**Maribacter forsetii DSM 18668 proteome during growth on casamino acids alone, with glucose, or with laminarin**

Maribacter forsetii is a marine flavobacterium usually found attached to particles and algae. It was grown in a marine medium where a small amount of casamino acids was the only carbon source, or with added glucose or laminarin, a β-1,3-glucan that algae use to store energy. Flavobacteria typically take up laminarin fragments through SusC/SusD outer-membrane transporter pairs after cutting the polymer with an extracellular endo-laminarinase. In this species the genes for that machinery are scattered across the genome rather than clustered in a polysaccharide utilization locus.

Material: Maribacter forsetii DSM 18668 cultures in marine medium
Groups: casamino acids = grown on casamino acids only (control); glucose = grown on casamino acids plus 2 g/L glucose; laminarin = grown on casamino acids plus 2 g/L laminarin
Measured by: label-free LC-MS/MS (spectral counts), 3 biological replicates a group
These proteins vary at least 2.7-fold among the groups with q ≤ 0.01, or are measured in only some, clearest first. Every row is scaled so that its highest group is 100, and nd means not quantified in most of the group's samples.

P-II family nitrogen regulator (WP_036157884.1)	casamino acids = 2, glucose = 100, laminarin = 99
hypothetical protein (WP_036157020.1)	casamino acids = 1, glucose = 100, laminarin = 51
methylmalonyl-CoA mutase family protein (WP_036153564.1)	casamino acids = 100, glucose = 2, laminarin = 4
SusD/RagB family nutrient-binding outer membrane lipoprotein (WP_209435182.1)	casamino acids = 5, glucose = 100, laminarin = 80
VCBS repeat-containing protein (WP_051941706.1)	casamino acids = 6, glucose = 85, laminarin = 100
replicative DNA helicase (WP_036153273.1)	casamino acids = 100, glucose = 58, laminarin = 5
SusC/RagA family TonB-linked outer membrane protein (WP_036154053.1)	casamino acids = 8, glucose = 100, laminarin = 86
4-hydroxyphenylpyruvate dioxygenase (WP_036156667.1)	casamino acids = 100, glucose = 15, laminarin = 6
glutamate synthase large subunit (WP_036156405.1)	casamino acids = 9, glucose = 62, laminarin = 100
glycosyl hydrolase (WP_036154632.1)	casamino acids = 12, glucose = 100, laminarin = 69
phosphoenolpyruvate carboxykinase (ATP) (WP_036157050.1)	casamino acids = 100, glucose = 20, laminarin = 5
aldehyde dehydrogenase (WP_036152548.1)	casamino acids = 100, glucose = 5, laminarin = nd
RagB/SusD family nutrient uptake outer membrane protein (WP_036153571.1)	casamino acids = 8, glucose = 100, laminarin = 100
glutamine synthetase beta-grasp domain-containing protein (WP_036152737.1)	casamino acids = 12, glucose = 100, laminarin = 85
TonB-dependent receptor (WP_036157023.1)	casamino acids = 9, glucose = 100, laminarin = 81
amidohydrolase (WP_036155108.1)	casamino acids = 10, glucose = 71, laminarin = 100
glyceraldehyde-3-phosphate dehydrogenase (WP_036154952.1)	casamino acids = 100, glucose = 20, laminarin = 14
glutamate synthase subunit beta (WP_036156407.1)	casamino acids = 14, glucose = 61, laminarin = 100
zinc-binding alcohol dehydrogenase family protein (WP_036154496.1)	casamino acids = 4, glucose = 100, laminarin = 7
circularly permuted type 2 ATP-grasp protein (WP_036153687.1)	casamino acids = 10, glucose = 100, laminarin = 87
aminotransferase class I/II-fold pyridoxal phosphate-dependent enzyme (WP_036153848.1)	casamino acids = 100, glucose = 6, laminarin = nd
histidinol-phosphate transaminase (WP_036156669.1)	casamino acids = 100, glucose = nd, laminarin = 8
SusC/RagA family TonB-linked outer membrane protein (WP_036152125.1)	casamino acids = 25, glucose = 97, laminarin = 100
SusC/RagA family TonB-linked outer membrane protein (WP_036153573.1)	casamino acids = 19, glucose = 90, laminarin = 100
biotin synthase BioB (WP_036157176.1)	casamino acids = 100, glucose = 36, laminarin = 7
SusC/RagA family TonB-linked outer membrane protein (WP_051941727.1)	casamino acids = 30, glucose = 10, laminarin = 100
glycoside hydrolase family 2 TIM barrel-domain containing protein (WP_036155345.1)	casamino acids = 100, glucose = 14, laminarin = 22
alkaline phosphatase (WP_051941711.1)	casamino acids = 9, glucose = 100, laminarin = 65
TonB-dependent receptor (WP_036157141.1)	casamino acids = nd, glucose = 100, laminarin = 8
TonB-dependent receptor (WP_036151358.1)	casamino acids = 100, glucose = 9, laminarin = 13
glucosidase (WP_036157832.1)	casamino acids = 17, glucose = 92, laminarin = 100
TonB-dependent receptor (WP_245232991.1)	casamino acids = 100, glucose = 8, laminarin = nd
6-phosphofructokinase (WP_036153491.1)	casamino acids = 24, glucose = 64, laminarin = 100
NAD(P)H-dependent oxidoreductase (WP_036154494.1)	casamino acids = 5, glucose = 100, laminarin = 9
M14 family metallopeptidase (WP_036154120.1)	casamino acids = 17, glucose = 72, laminarin = 100
ATP-dependent Clp protease ATP-binding subunit (WP_036155662.1)	casamino acids = 100, glucose = 65, laminarin = 27
carboxypeptidase-like regulatory domain-containing protein (WP_167333100.1)	casamino acids = 15, glucose = 100, laminarin = 96
type I glyceraldehyde-3-phosphate dehydrogenase (WP_036153494.1)	casamino acids = 34, glucose = 99, laminarin = 100
TonB-dependent receptor (WP_036156632.1)	casamino acids = 100, glucose = 19, laminarin = 42
NAD(P)/FAD-dependent oxidoreductase (WP_036156281.1)	casamino acids = 100, glucose = 56, laminarin = 12
DNA mismatch repair protein MutS (WP_036157750.1)	casamino acids = 72, glucose = 100, laminarin = 17
RagB/SusD family nutrient uptake outer membrane protein (WP_036151317.1)	casamino acids = 100, glucose = nd, laminarin = 13
glycosyl hydrolase (WP_036157582.1)	casamino acids = 32, glucose = 100, laminarin = 100
hypothetical protein (WP_157486487.1)	casamino acids = 16, glucose = 27, laminarin = 100
TonB-dependent receptor (WP_036157213.1)	casamino acids = 100, glucose = 34, laminarin = 36
SusD/RagB family nutrient-binding outer membrane lipoprotein (WP_036152123.1)	casamino acids = 36, glucose = 100, laminarin = 97
N-acetylglucosamine kinase (WP_036153496.1)	casamino acids = 23, glucose = 90, laminarin = 100
alpha-E domain-containing protein (WP_036153684.1)	casamino acids = 24, glucose = 84, laminarin = 100
PAS domain S-box protein (WP_036153120.1)	casamino acids = 100, glucose = 18, laminarin = 45
polysaccharide pyruvyl transferase family protein (WP_036151626.1)	casamino acids = 28, glucose = 83, laminarin = 100
zinc-dependent metalloprotease (WP_036153689.1)	casamino acids = 31, glucose = 89, laminarin = 100
cysteine synthase family protein (WP_036153707.1)	casamino acids = 100, glucose = 34, laminarin = 22
hypothetical protein (WP_036151620.1)	casamino acids = 21, glucose = 91, laminarin = 100
hypothetical protein (WP_036154440.1)	casamino acids = 35, glucose = 86, laminarin = 100
trigger factor (WP_036152000.1)	casamino acids = 100, glucose = 82, laminarin = 27
Gfo/Idh/MocA family oxidoreductase (WP_245232989.1)	casamino acids = 100, glucose = 35, laminarin = 28
RagB/SusD family nutrient uptake outer membrane protein (WP_036156938.1)	casamino acids = 66, glucose = 23, laminarin = 100
PAS domain S-box protein (WP_051941863.1)	casamino acids = 100, glucose = 27, laminarin = 27
alpha-ketoacid dehydrogenase subunit alpha/beta (WP_036153960.1)	casamino acids = 100, glucose = 39, laminarin = 35
O-acetylhomoserine aminocarboxypropyltransferase/cysteine synthase (WP_036156303.1)	casamino acids = 36, glucose = 91, laminarin = 100
argininosuccinate synthase (WP_036156884.1)	casamino acids = 30, glucose = 100, laminarin = 84
ketol-acid reductoisomerase (WP_036153909.1)	casamino acids = 31, glucose = 100, laminarin = 93
excinuclease ABC subunit UvrA (WP_036153729.1)	casamino acids = 100, glucose = 30, laminarin = 56
ribonucleoside-diphosphate reductase subunit alpha (WP_036155549.1)	casamino acids = 85, glucose = 100, laminarin = 36
GTP-binding protein (WP_036156285.1)	casamino acids = 100, glucose = 60, laminarin = 35
M20/M25/M40 family metallo-hydrolase (WP_084684704.1)	casamino acids = 24, glucose = 88, laminarin = 100
rhodanese-related sulfurtransferase (WP_036151066.1)	casamino acids = 100, glucose = 22, laminarin = nd
HEPN domain-containing protein (WP_036156283.1)	casamino acids = 100, glucose = 37, laminarin = 40
acyl-CoA dehydrogenase family protein (WP_036155955.1)	casamino acids = 100, glucose = 36, laminarin = 29
glycosyltransferase family 1 protein (WP_036151632.1)	casamino acids = 22, glucose = 100, laminarin = 64
FAD-dependent oxidoreductase (WP_036154497.1)	casamino acids = 25, glucose = 100, laminarin = 39
transglutaminase family protein (WP_036156656.1)	casamino acids = 32, glucose = 99, laminarin = 100
ferritin (WP_036157062.1)	casamino acids = 24, glucose = 99, laminarin = 100
DUF1080 domain-containing protein (WP_036152672.1)	casamino acids = 100, glucose = 31, laminarin = 72
family 16 glycosylhydrolase (WP_051941695.1)	casamino acids = 32, glucose = nd, laminarin = 100
glycoside hydrolase family 31 protein (WP_036155749.1)	casamino acids = 100, glucose = 66, laminarin = 31
amidohydrolase family protein (WP_245233036.1)	casamino acids = 31, glucose = 100, laminarin = 79
cell division protein FtsA (WP_036156175.1)	casamino acids = 70, glucose = 100, laminarin = 32
PAS domain S-box protein (WP_036157251.1)	casamino acids = 100, glucose = 42, laminarin = 32
SDR family oxidoreductase (WP_036152397.1)	casamino acids = 35, glucose = 95, laminarin = 100
type IX secretion system membrane protein PorP/SprF (WP_036150881.1)	casamino acids = 70, glucose = 34, laminarin = 100
protein-tyrosine-phosphatase (WP_036153991.1)	casamino acids = 31, glucose = 58, laminarin = 100
carbonic anhydrase family protein (WP_036157418.1)	casamino acids = 100, glucose = 38, laminarin = 34
DUF2911 domain-containing protein (WP_036152512.1)	casamino acids = 100, glucose = 36, laminarin = 77
sensor histidine kinase (WP_245232990.1)	casamino acids = 100, glucose = 34, laminarin = 63
Do family serine endopeptidase (WP_051941667.1)	casamino acids = 100, glucose = 62, laminarin = 34
lipase (WP_036157211.1)	casamino acids = 100, glucose = 64, laminarin = 35

Enzymes for breaking down amino acids, such as 4-hydroxyphenylpyruvate dioxygenase, and the gluconeogenic phosphoenolpyruvate carboxykinase peak in cells given only casamino acids, which fits amino acids serving as their carbon source. With either sugar, the P-II nitrogen regulator, glutamate synthase and a glutamine synthetase-domain protein rise, pointing to more nitrogen assimilation when carbon is plentiful, and several SusC/SusD transporters are also higher. The casamino-acid cultures were harvested at a lower cell density than the sugar cultures because they could not grow further, so part of the difference may reflect growth phase.